Proteome of six human bladder cancer cell lines and their gemcitabine-, cisplatin- and combination-resistant derivatives (rows 1–116 of 1402)

Six human bladder cancer cell lines (T24, TCCSUP, KU1919, RT112, 5637 and 253J) were profiled, each as the drug-sensitive parental line and as derivatives resistant to gemcitabine, cisplatin or both. The derivatives were grown for several passages without drug before harvest, so stable changes from selection are captured rather than an acute drug response. Gemcitabine is a nucleoside analogue whose metabolites block ribonucleotide reductase and stall DNA synthesis. Cisplatin kills cells by forming DNA crosslinks.

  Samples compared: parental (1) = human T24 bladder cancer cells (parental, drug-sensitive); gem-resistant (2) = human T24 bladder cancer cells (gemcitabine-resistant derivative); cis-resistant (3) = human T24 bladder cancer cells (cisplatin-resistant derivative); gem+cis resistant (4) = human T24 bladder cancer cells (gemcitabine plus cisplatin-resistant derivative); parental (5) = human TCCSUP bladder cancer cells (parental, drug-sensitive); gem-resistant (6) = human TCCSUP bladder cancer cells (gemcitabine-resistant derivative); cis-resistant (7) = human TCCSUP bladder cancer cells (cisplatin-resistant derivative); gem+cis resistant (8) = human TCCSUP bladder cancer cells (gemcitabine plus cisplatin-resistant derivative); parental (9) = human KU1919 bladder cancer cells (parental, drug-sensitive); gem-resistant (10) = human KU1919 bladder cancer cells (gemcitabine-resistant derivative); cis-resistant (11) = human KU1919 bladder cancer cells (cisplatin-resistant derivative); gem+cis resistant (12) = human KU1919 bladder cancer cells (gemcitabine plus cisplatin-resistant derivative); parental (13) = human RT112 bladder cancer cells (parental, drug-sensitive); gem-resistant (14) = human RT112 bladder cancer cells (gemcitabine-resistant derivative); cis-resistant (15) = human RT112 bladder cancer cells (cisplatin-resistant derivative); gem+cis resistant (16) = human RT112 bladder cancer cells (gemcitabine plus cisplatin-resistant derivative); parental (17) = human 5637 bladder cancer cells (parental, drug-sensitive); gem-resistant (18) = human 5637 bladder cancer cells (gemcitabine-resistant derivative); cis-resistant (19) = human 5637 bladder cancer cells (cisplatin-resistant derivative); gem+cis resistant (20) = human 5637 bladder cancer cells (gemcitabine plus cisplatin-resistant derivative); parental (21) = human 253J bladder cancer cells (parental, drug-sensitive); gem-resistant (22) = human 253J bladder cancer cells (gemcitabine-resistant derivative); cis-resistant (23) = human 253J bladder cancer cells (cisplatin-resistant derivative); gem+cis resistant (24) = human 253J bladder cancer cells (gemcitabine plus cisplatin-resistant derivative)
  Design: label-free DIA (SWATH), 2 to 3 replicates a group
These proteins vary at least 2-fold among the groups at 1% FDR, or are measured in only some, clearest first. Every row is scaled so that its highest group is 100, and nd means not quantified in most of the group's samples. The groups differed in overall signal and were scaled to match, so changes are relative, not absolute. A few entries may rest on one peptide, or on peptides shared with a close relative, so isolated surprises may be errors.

gene name	accession	name	parental (1)	gem-resistant (2)	cis-resistant (3)	gem+cis resistant (4)	parental (5)	gem-resistant (6)	cis-resistant (7)	gem+cis resistant (8)	parental (9)	gem-resistant (10)	cis-resistant (11)	gem+cis resistant (12)	parental (13)	gem-resistant (14)	cis-resistant (15)	gem+cis resistant (16)	parental (17)	gem-resistant (18)	cis-resistant (19)	gem+cis resistant (20)	parental (21)	gem-resistant (22)	cis-resistant (23)	gem+cis resistant (24)
RRM1	P23921	Ribonucleoside-diphosphate reductase large subunit	4	58	2	76	1	25	2	2	<1	100	<1	66	2	40	<1	3	2	61	2	54	<1	2	1	2
CMBL	Q96DG6	Carboxymethylenebutenolidase homolog	<1	<1	<1	<1	<1	1	<1	<1	7	7	6	8	48	50	45	100	<1	1	1	2	<1	<1	<1	<1
VIM	P08670	Vimentin	100	54	43	52	nd	nd	nd	nd	<1	2	11	1	3	3	4	2	<1	<1	1	26	68	75	49	54
MAP2K4	P45985	Dual specificity mitogen-activated protein kinase kinase 4	<1	<1	<1	<1	2	2	3	3	nd	nd	nd	nd	<1	<1	<1	<1	6	11	4	3	75	100	55	64
PPIA	P62937	Peptidyl-prolyl cis-trans isomerase A	2	2	2	1	1	3	2	2	1	1	2	2	3	3	3	4	81	80	100	54	21	21	17	25
SRSF7	Q16629	Serine/arginine-rich splicing factor 7	3	2	3	3	17	15	15	15	13	11	10	11	3	3	4	5	100	97	70	75	52	75	83	76
LGALS1	P09382	Galectin-1	90	37	46	48	27	39	80	33	59	100	63	56	31	46	53	82	3	1	2	25	39	39	24	30
FLNA	P21333	Filamin-A	58	64	62	50	22	100	38	2	48	88	50	63	42	42	51	61	30	38	52	46	55	79	85	61
KRT19	P08727	Keratin, type I cytoskeletal 19	6	2	2	2	4	2	3	2	62	81	37	73	77	66	72	100	78	38	56	29	9	19	13	16
PLOD2	O00469	Procollagen-lysine,2-oxoglutarate 5-dioxygenase 2	51	88	82	47	86	100	37	38	17	4	6	17	8	10	11	10	8	7	11	15	41	78	26	32
SERPINB2	P05120	Plasminogen activator inhibitor 2	85	51	12	8	5	5	55	14	52	68	65	49	nd	nd	nd	nd	1	63	100	35	nd	nd	nd	nd
SH3BGRL3	Q9H299	SH3 domain-binding glutamic acid-rich-like protein 3	2	<1	<1	<1	48	100	80	24	31	35	25	22	27	39	16	nd	5	6	6	nd	nd	nd	nd	nd
ALDH1A3	P47895	Retinaldehyde dehydrogenase 3	7	2	11	3	5	nd	4	nd	100	19	14	24	40	80	40	51	53	66	68	35	nd	nd	nd	nd
AKR1B1	P15121	Aldo-keto reductase family 1 member B1	9	6	6	6	27	41	38	22	7	9	6	7	21	14	26	12	27	18	10	4	42	100	31	33
TUBA4A	P68366	Tubulin alpha-4A chain	6	6	6	7	30	45	16	14	1	3	8	3	34	19	8	22	11	56	59	100	31	27	27	32
FXR1	P51114	RNA-binding protein FXR1	4	6	5	3	13	9	8	6	5	3	7	3	5	8	8	7	13	5	9	10	98	95	100	nd
CRYZ	Q08257	Quinone oxidoreductase	6	9	8	3	7	12	13	8	19	31	27	33	8	7	10	17	9	18	13	21	72	100	87	78
DPYSL3	Q14195	Dihydropyrimidinase-related protein 3	16	4	3	7	10	33	33	32	16	33	12	37	24	6	nd	nd	35	54	16	8	59	100	86	62
CRTAP	O75718	Cartilage-associated protein	24	61	38	36	100	64	51	38	10	8	3	9	15	14	11	nd	nd	8	8	7	33	65	44	46
UAP1	Q16222	UDP-N-acetylhexosamine pyrophosphorylase	71	99	100	42	11	10	12	7	46	47	39	48	5	4	6	3	8	5	10	34	4	7	nd	6
GLRX	P35754	Glutaredoxin-1	85	62	43	83	17	42	6	5	5	5	18	6	nd	6	7	11	71	100	24	12	16	5	7	11
NENF	Q9UMX5	Neudesin	13	11	13	13	50	100	70	64	7	5	8	12	18	19	11	13	66	53	55	48	33	53	41	59
SURF1	Q15526	Surfeit locus protein 1	63	71	31	62	1	2	2	3	31	54	49	56	77	59	64	100	17	34	31	42	46	52	53	53
TUBB2A	Q13885	Tubulin beta-2A chain	14	13	12	8	28	100	45	40	7	8	6	7	15	24	20	17	4	1	5	3	6	4	5	12
ALDH1A1	P00352	Aldehyde dehydrogenase 1A1	nd	nd	nd	nd	15	2	nd	nd	nd	nd	nd	nd	2	2	2	nd	nd	nd	nd	nd	55	100	75	77
SERPINB5	P36952	Serpin B5	61	5	3	14	5	40	12	nd	46	100	75	63	60	67	43	65	41	54	97	73	nd	nd	nd	nd
MMP14	P50281	Matrix metalloproteinase-14	2	6	2	3	82	100	14	12	3	5	10	2	6	7	3	4	13	18	nd	7	9	14	37	9
CRYBG1	Q9Y4K1	Beta/gamma crystallin domain-containing protein 1	nd	nd	100	65	11	6	9	12	12	11	7	9	11	7	11	12	13	3	16	11	69	nd	nd	82
PBXIP1	Q96AQ6	Pre-B-cell leukemia transcription factor-interacting protein 1	2	3	2	nd	1	3	4	2	100	95	49	57	10	9	9	nd	58	73	85	27	nd	33	nd	11
YWHAG	P61981	14-3-3 protein gamma	5	3	5	4	2	3	2	2	43	53	40	55	78	91	100	83	65	17	40	24	13	26	18	10
ASCC2	Q9H1I8	Activating signal cointegrator 1 complex subunit 2	100	57	71	62	10	4	7	12	19	21	25	34	42	68	60	68	40	20	52	38	8	nd	nd	nd
SAMHD1	Q9Y3Z3	Deoxynucleoside triphosphate triphosphohydrolase SAMHD1	10	7	10	11	9	7	20	13	nd	81	nd	100	13	7	5	6	6	13	11	3	7	5	6	20
NR2C2AP	Q86WQ0	Nuclear receptor 2C2-associated protein	17	12	11	8	100	81	98	71	67	55	57	56	50	68	40	41	52	41	35	38	73	81	78	84
FBLN1	P23142	Fibulin-1	nd	nd	nd	nd	5	2	4	2	nd	nd	nd	nd	7	5	2	2	4	7	3	2	nd	100	89	nd
ANXA3	P12429	Annexin A3	86	87	84	74	9	40	39	13	7	36	12	39	50	39	63	46	20	41	69	38	66	100	70	59
FKBP10	Q96AY3	Peptidyl-prolyl cis-trans isomerase FKBP10	17	19	6	23	22	22	17	35	100	75	74	64	nd	nd	nd	nd	9	14	15	3	48	53	25	43
DPP7	Q9UHL4	Dipeptidyl peptidase 2	2	2	3	3	34	33	nd	nd	19	35	35	31	35	39	48	45	100	74	36	61	40	nd	30	32
NAP1L4	Q99733	Nucleosome assembly protein 1-like 4	30	20	18	20	11	74	10	12	8	10	13	11	24	88	9	12	24	100	15	18	5	19	10	10
RPS6KA3	P51812	Ribosomal protein S6 kinase alpha-3	8	22	18	8	46	16	44	50	5	7	8	5	14	22	17	17	14	32	63	25	71	100	94	76
PSAT1	Q9Y617	Phosphoserine aminotransferase	32	35	24	38	25	40	40	40	35	100	18	40	7	nd	20	11	15	4	7	11	31	38	7	25
DPYSL2	Q16555	Dihydropyrimidinase-related protein 2	43	30	22	47	19	66	96	36	nd	6	5	36	32	30	48	52	58	100	38	47	30	85	41	27
LIMA1	Q9UHB6	LIM domain and actin-binding protein 1	22	28	22	3	21	32	42	40	100	85	65	55	25	31	35	43	26	17	31	31	nd	50	16	30
FKBP1A	P62942	Peptidyl-prolyl cis-trans isomerase FKBP1A	4	4	3	4	5	10	17	9	41	32	26	34	11	14	14	16	100	46	78	59	10	11	13	12
THUMPD3	Q9BV44	tRNA (guanine(6)-N(2))-methyltransferase THUMP3	4	4	7	3	5	6	5	10	4	nd	7	5	7	nd	5	7	70	97	100	61	nd	4	6	6
IRGQ	Q8WZA9	Immunity-related GTPase family Q protein	30	21	21	38	41	49	33	27	25	24	18	45	32	58	37	39	19	36	14	4	74	70	100	67
PPME1	Q9Y570	Protein phosphatase methylesterase 1	15	56	100	50	22	23	25	38	3	4	5	9	11	15	17	15	7	5	10	12	4	12	3	9
LCP1	P13796	Plastin-2	nd	nd	99	nd	5	5	nd	nd	54	42	100	31	4	nd	40	26	51	46	30	66	nd	nd	nd	nd
PSMA5	P28066	Proteasome subunit alpha type-5	47	47	50	44	33	36	26	26	94	62	70	57	57	77	68	85	8	13	9	7	80	82	100	96
SNRPD1	P62314	Small nuclear ribonucleoprotein Sm D1	11	12	12	12	10	6	7	8	59	64	53	49	64	90	68	86	59	100	58	71	57	44	57	46
HSPA2	P54652	Heat shock-related 70 kDa protein 2	76	69	84	83	25	35	38	37	9	8	10	8	66	60	47	95	100	70	76	69	55	69	75	43
TPP1	O14773	Tripeptidyl-peptidase 1	22	8	4	10	3	37	5	4	8	4	10	4	24	30	39	40	4	8	5	15	57	100	45	58
CTSZ	Q9UBR2	Cathepsin Z	100	41	50	55	5	13	8	8	8	nd	4	5	38	19	35	16	14	11	32	14	6	13	nd	16
HTATSF1	O43719	17S U2 SnRNP complex component HTATSF1	4	4	4	3	38	64	89	42	72	82	34	100	23	28	33	22	10	21	24	18	nd	nd	nd	16
CBR3	O75828	Carbonyl reductase [NADPH] 3	53	42	66	61	44	30	58	28	67	42	54	54	21	14	10	7	16	55	46	33	67	78	71	100
PLEC	Q15149	Plectin	28	18	14	20	7	20	19	13	65	100	43	73	40	37	34	46	28	27	42	51	23	19	22	15
DES	P17661	Desmin	100	53	47	65	28	15	22	17	7	6	3	4	nd	nd	nd	nd	14	17	nd	16	96	80	50	92
RFC5	P40937	Replication factor C subunit 5	nd	22	36	nd	7	6	7	4	5	7	6	5	10	12	9	9	67	68	75	100	16	15	16	15
S100P	P25815	Protein S100-P	nd	nd	nd	nd	nd	nd	nd	nd	nd	nd	nd	nd	100	98	48	32	nd	1	4	2	nd	nd	nd	nd
VTA1	Q9NP79	Vacuolar protein sorting-associated protein VTA1 homolog	28	36	22	28	20	21	15	23	9	7	8	12	21	25	23	33	100	76	92	81	65	72	70	60
GCLM	P48507	Glutamate--cysteine ligase regulatory subunit	35	47	29	26	62	40	19	12	12	26	11	7	32	53	26	23	7	6	20	36	87	78	100	87
LGALS3	P17931	Galectin-3	15	8	11	11	20	73	70	77	13	27	12	22	34	27	19	30	13	8	31	19	39	68	100	86
HK2	P52789	Hexokinase-2	56	100	51	71	37	14	35	20	39	39	34	39	25	16	28	31	10	8	9	21	68	60	55	38
SDC1	P18827	Syndecan-1	2	<1	1	<1	67	84	6	22	69	100	28	63	18	27	35	46	54	18	36	42	20	13	18	19
IMPA1	P29218	Inositol monophosphatase 1	89	100	74	94	93	48	78	85	11	8	17	20	18	70	15	21	72	41	28	31	43	24	37	29
CTSB	P07858	Cathepsin B	35	19	23	40	6	24	23	15	21	8	18	13	14	10	36	31	100	nd	19	15	42	82	69	90
ARHGAP1	Q07960	Rho GTPase-activating protein 1	25	9	11	9	30	100	22	22	10	17	11	14	19	28	15	12	20	15	19	29	28	54	22	42
RPS24	P62847	Small ribosomal subunit protein eS24	24	23	26	36	52	47	58	56	20	28	30	26	3	4	4	9	76	100	71	58	59	68	49	nd
EPS8L2	Q9H6S3	Epidermal growth factor receptor kinase substrate 8-like protein 2	38	32	18	37	7	100	6	7	6	21	16	15	23	46	14	28	20	32	20	10	nd	14	11	14
PIR	O00625	Pirin	6	7	7	5	24	39	49	51	20	23	15	43	72	100	54	64	29	30	41	57	21	19	16	26
DGLUCY	Q7Z3D6	D-glutamate cyclase, mitochondrial	nd	nd	nd	nd	nd	nd	nd	nd	nd	nd	nd	nd	69	100	60	86	nd	nd	nd	nd	3	5	4	4
AKR1C3	P42330	Aldo-keto reductase family 1 member C3	nd	nd	nd	nd	13	100	8	1	nd	nd	nd	nd	8	9	5	nd	24	4	6	20	24	41	21	28
TALDO1	P37837	Transaldolase	23	19	13	26	8	100	14	11	10	12	15	16	22	31	11	22	18	15	18	19	25	47	33	31
UROD	P06132	Uroporphyrinogen decarboxylase	100	74	68	65	50	27	16	12	15	12	22	18	21	23	24	17	5	12	10	21	40	24	46	45
PPP1R13L	Q8WUF5	RelA-associated inhibitor	61	25	28	34	9	39	16	10	77	100	81	82	44	51	46	51	41	26	39	23	7	nd	16	16
HEBP1	Q9NRV9	Heme-binding protein 1	63	100	76	58	37	43	44	70	12	14	6	14	40	42	40	78	22	13	36	26	73	72	35	29
UCHL5	Q9Y5K5	Ubiquitin carboxyl-terminal hydrolase isozyme L5	24	44	42	43	17	6	7	14	25	33	28	33	22	26	19	25	94	81	89	100	14	20	16	25
S100A10	P60903	Protein S100-A10	23	12	6	19	12	55	28	30	63	100	29	43	48	54	51	86	45	30	64	71	38	42	40	40
FN1	P02751	Fibronectin	46	6	5	10	4	75	15	5	23	10	12	19	16	38	17	45	27	100	6	3	15	11	26	6
GABPA	Q06546	GA-binding protein alpha chain	53	58	92	70	100	51	66	58	93	65	68	68	83	93	69	75	12	18	10	12	13	11	8	13
CA2	P00918	Carbonic anhydrase 2	nd	nd	nd	nd	nd	nd	nd	nd	6	nd	7	3	nd	nd	15	nd	33	12	10	7	49	100	88	59
SMARCB1	Q12824	SWI/SNF-related matrix-associated actin-dependent regulator of chromatin subfamily B member 1	60	59	68	65	69	57	59	59	11	16	13	8	38	62	56	76	88	100	88	68	nd	nd	nd	nd
ACTL6A	O96019	Actin-like protein 6A	32	31	31	26	47	40	33	30	74	53	69	62	15	17	13	13	19	21	15	12	72	100	72	58
ITGB4	P16144	Integrin beta-4	nd	nd	6	nd	7	22	3	14	68	100	89	80	17	13	13	34	57	40	55	41	34	nd	nd	nd
DBN1	Q16643	Drebrin	38	40	48	38	29	86	77	46	46	42	49	52	24	11	23	9	100	65	25	71	39	34	36	33
PRDX4	Q13162	Peroxiredoxin-4	29	66	70	46	100	88	96	88	13	15	20	25	34	32	30	20	34	75	69	77	76	81	91	74
CDKAL1	Q5VV42	Threonylcarbamoyladenosine tRNA methylthiotransferase	nd	8	4	9	62	55	100	73	6	nd	4	5	nd	nd	nd	nd	31	44	31	42	nd	nd	16	nd
CAPN2	P17655	Calpain-2 catalytic subunit	43	58	35	35	16	46	47	26	38	77	53	41	22	28	29	32	13	9	23	30	71	78	100	76
NHERF1	O14745	Na(+)/H(+) exchange regulatory cofactor NHE-RF1	43	44	56	46	60	32	45	59	39	25	29	20	39	48	70	55	100	15	17	11	25	21	27	20
CFDP1	Q9UEE9	Craniofacial development protein 1	53	43	77	86	53	26	63	47	75	48	46	76	73	62	90	100	48	nd	34	41	nd	9	11	12
CSRP1	P21291	Cysteine and glycine-rich protein 1	32	31	27	27	26	100	62	44	23	37	30	31	12	11	7	6	13	5	15	8	nd	nd	nd	nd
THBS1	P07996	Thrombospondin-1	6	6	3	6	28	27	9	12	6	38	8	30	98	100	69	33	32	26	33	23	9	12	8	12
TTC38	Q5R3I4	Tetratricopeptide repeat protein 38	3	nd	nd	1	nd	nd	nd	nd	nd	nd	<1	nd	nd	nd	100	nd	nd	nd	nd	nd	nd	nd	nd	nd
IMPDH2	P12268	Inosine-5'-monophosphate dehydrogenase 2	24	36	42	25	34	34	40	67	78	89	100	67	20	18	25	42	29	16	31	32	39	34	35	37
FLNC	Q14315	Filamin-C	13	40	41	9	16	64	100	nd	20	45	61	29	9	20	10	nd	15	78	10	5	nd	nd	32	42
ERLIN2	O94905	Erlin-2	12	8	14	9	14	21	19	31	11	13	19	26	56	63	51	40	100	27	84	66	70	71	79	87
CACYBP	Q9HB71	Calcyclin-binding protein	13	16	16	15	67	54	100	96	39	77	43	62	36	38	37	36	29	30	30	21	32	42	38	41
PSPC1	Q8WXF1	Paraspeckle component 1	22	25	25	47	23	12	25	17	98	64	53	64	72	93	58	57	79	100	43	43	16	27	26	34
LAMC2	Q13753	Laminin subunit gamma-2	9	nd	nd	nd	nd	nd	nd	nd	22	100	45	49	3	5	4	3	24	16	20	18	nd	nd	nd	nd
FKBP4	Q02790	Peptidyl-prolyl cis-trans isomerase FKBP4	60	70	77	50	32	7	33	48	33	43	25	39	63	57	71	59	63	43	100	59	57	58	45	41
GLB1	P16278	Beta-galactosidase	13	18	18	11	4	20	12	31	12	9	7	5	26	14	17	8	13	12	9	8	42	47	34	100
PLD3	Q8IV08	5'-3' exonuclease PLD3	4	14	10	9	6	25	5	8	100	26	5	52	7	7	7	11	5	23	6	4	11	9	3	12
S100A6	P06703	Protein S100-A6	11	11	12	16	5	19	18	13	38	78	55	100	23	39	22	21	35	6	13	11	nd	nd	nd	nd
FABP4	P15090	Fatty acid-binding protein, adipocyte	nd	nd	nd	2	6	nd	nd	5	nd	nd	nd	1	85	12	2	2	15	20	3	100	nd	nd	nd	nd
SCRN1	Q12765	Secernin-1	79	30	61	37	37	100	61	56	43	63	59	59	12	8	36	18	76	62	45	24	23	30	36	51
HSPA4L	O95757	Heat shock 70 kDa protein 4L	31	14	46	13	50	43	54	64	42	66	53	77	15	26	22	26	92	32	100	37	50	84	66	59
IGF2BP1	Q9NZI8	Insulin-like growth factor 2 mRNA-binding protein 1	6	9	12	7	45	27	21	24	76	70	76	100	nd	nd	nd	nd	nd	nd	nd	nd	nd	nd	nd	nd
SNAP29	O95721	Synaptosomal-associated protein 29	68	49	81	61	34	67	100	48	26	23	21	14	100	64	55	52	13	9	9	7	25	27	20	28
STXBP2	Q15833	Syntaxin-binding protein 2	14	8	6	14	100	nd	nd	nd	5	9	14	11	8	6	7	6	9	9	14	9	12	9	9	13
PPFIA1	Q13136	Liprin-alpha-1	15	8	20	14	8	14	9	nd	99	100	75	95	13	15	20	16	13	11	14	6	nd	nd	nd	nd
ECI2	O75521	Enoyl-CoA delta isomerase 2	20	24	25	25	30	28	84	40	nd	nd	nd	nd	nd	nd	nd	nd	nd	9	6	nd	27	60	100	93
CTSD	P07339	Cathepsin D	13	9	10	20	13	100	24	25	9	9	11	19	19	29	14	27	13	37	26	11	23	39	28	31
PLS1	Q14651	Plastin-1	13	10	16	9	21	10	14	20	57	46	52	53	46	50	47	42	42	46	34	nd	91	59	45	100
LGALS3BP	Q08380	Galectin-3-binding protein	12	18	23	16	17	26	9	19	51	60	50	40	39	30	43	21	34	61	17	19	85	40	100	70
CPSF1	Q10570	Cleavage and polyadenylation specificity factor subunit 1	nd	nd	nd	nd	14	19	20	14	66	100	68	78	81	71	97	60	4	7	2	4	46	48	65	71
CARS1	P49589	Cysteine--tRNA ligase, cytoplasmic	27	19	22	19	15	77	6	11	26	35	20	23	27	100	9	19	8	36	6	13	30	31	16	40
ANXA4	P09525	Annexin A4	34	22	23	44	22	50	39	12	14	30	15	33	50	51	48	53	40	55	42	17	77	85	95	100

RRM1, the large subunit of ribonucleotide reductase and the main target of gemcitabine, is low in parental and cisplatin-resistant cells but rises sharply in the gemcitabine-resistant derivatives of every line except 253J. It also stays high in the combination-resistant derivatives of T24, KU1919 and 5637. Much of the remaining variation separates the cell lines themselves: vimentin is high in T24 and 253J cells, keratin 19 in KU1919, RT112 and 5637 cells, and AKR1B10 and ALDH1A1 were detected mainly in 253J cells.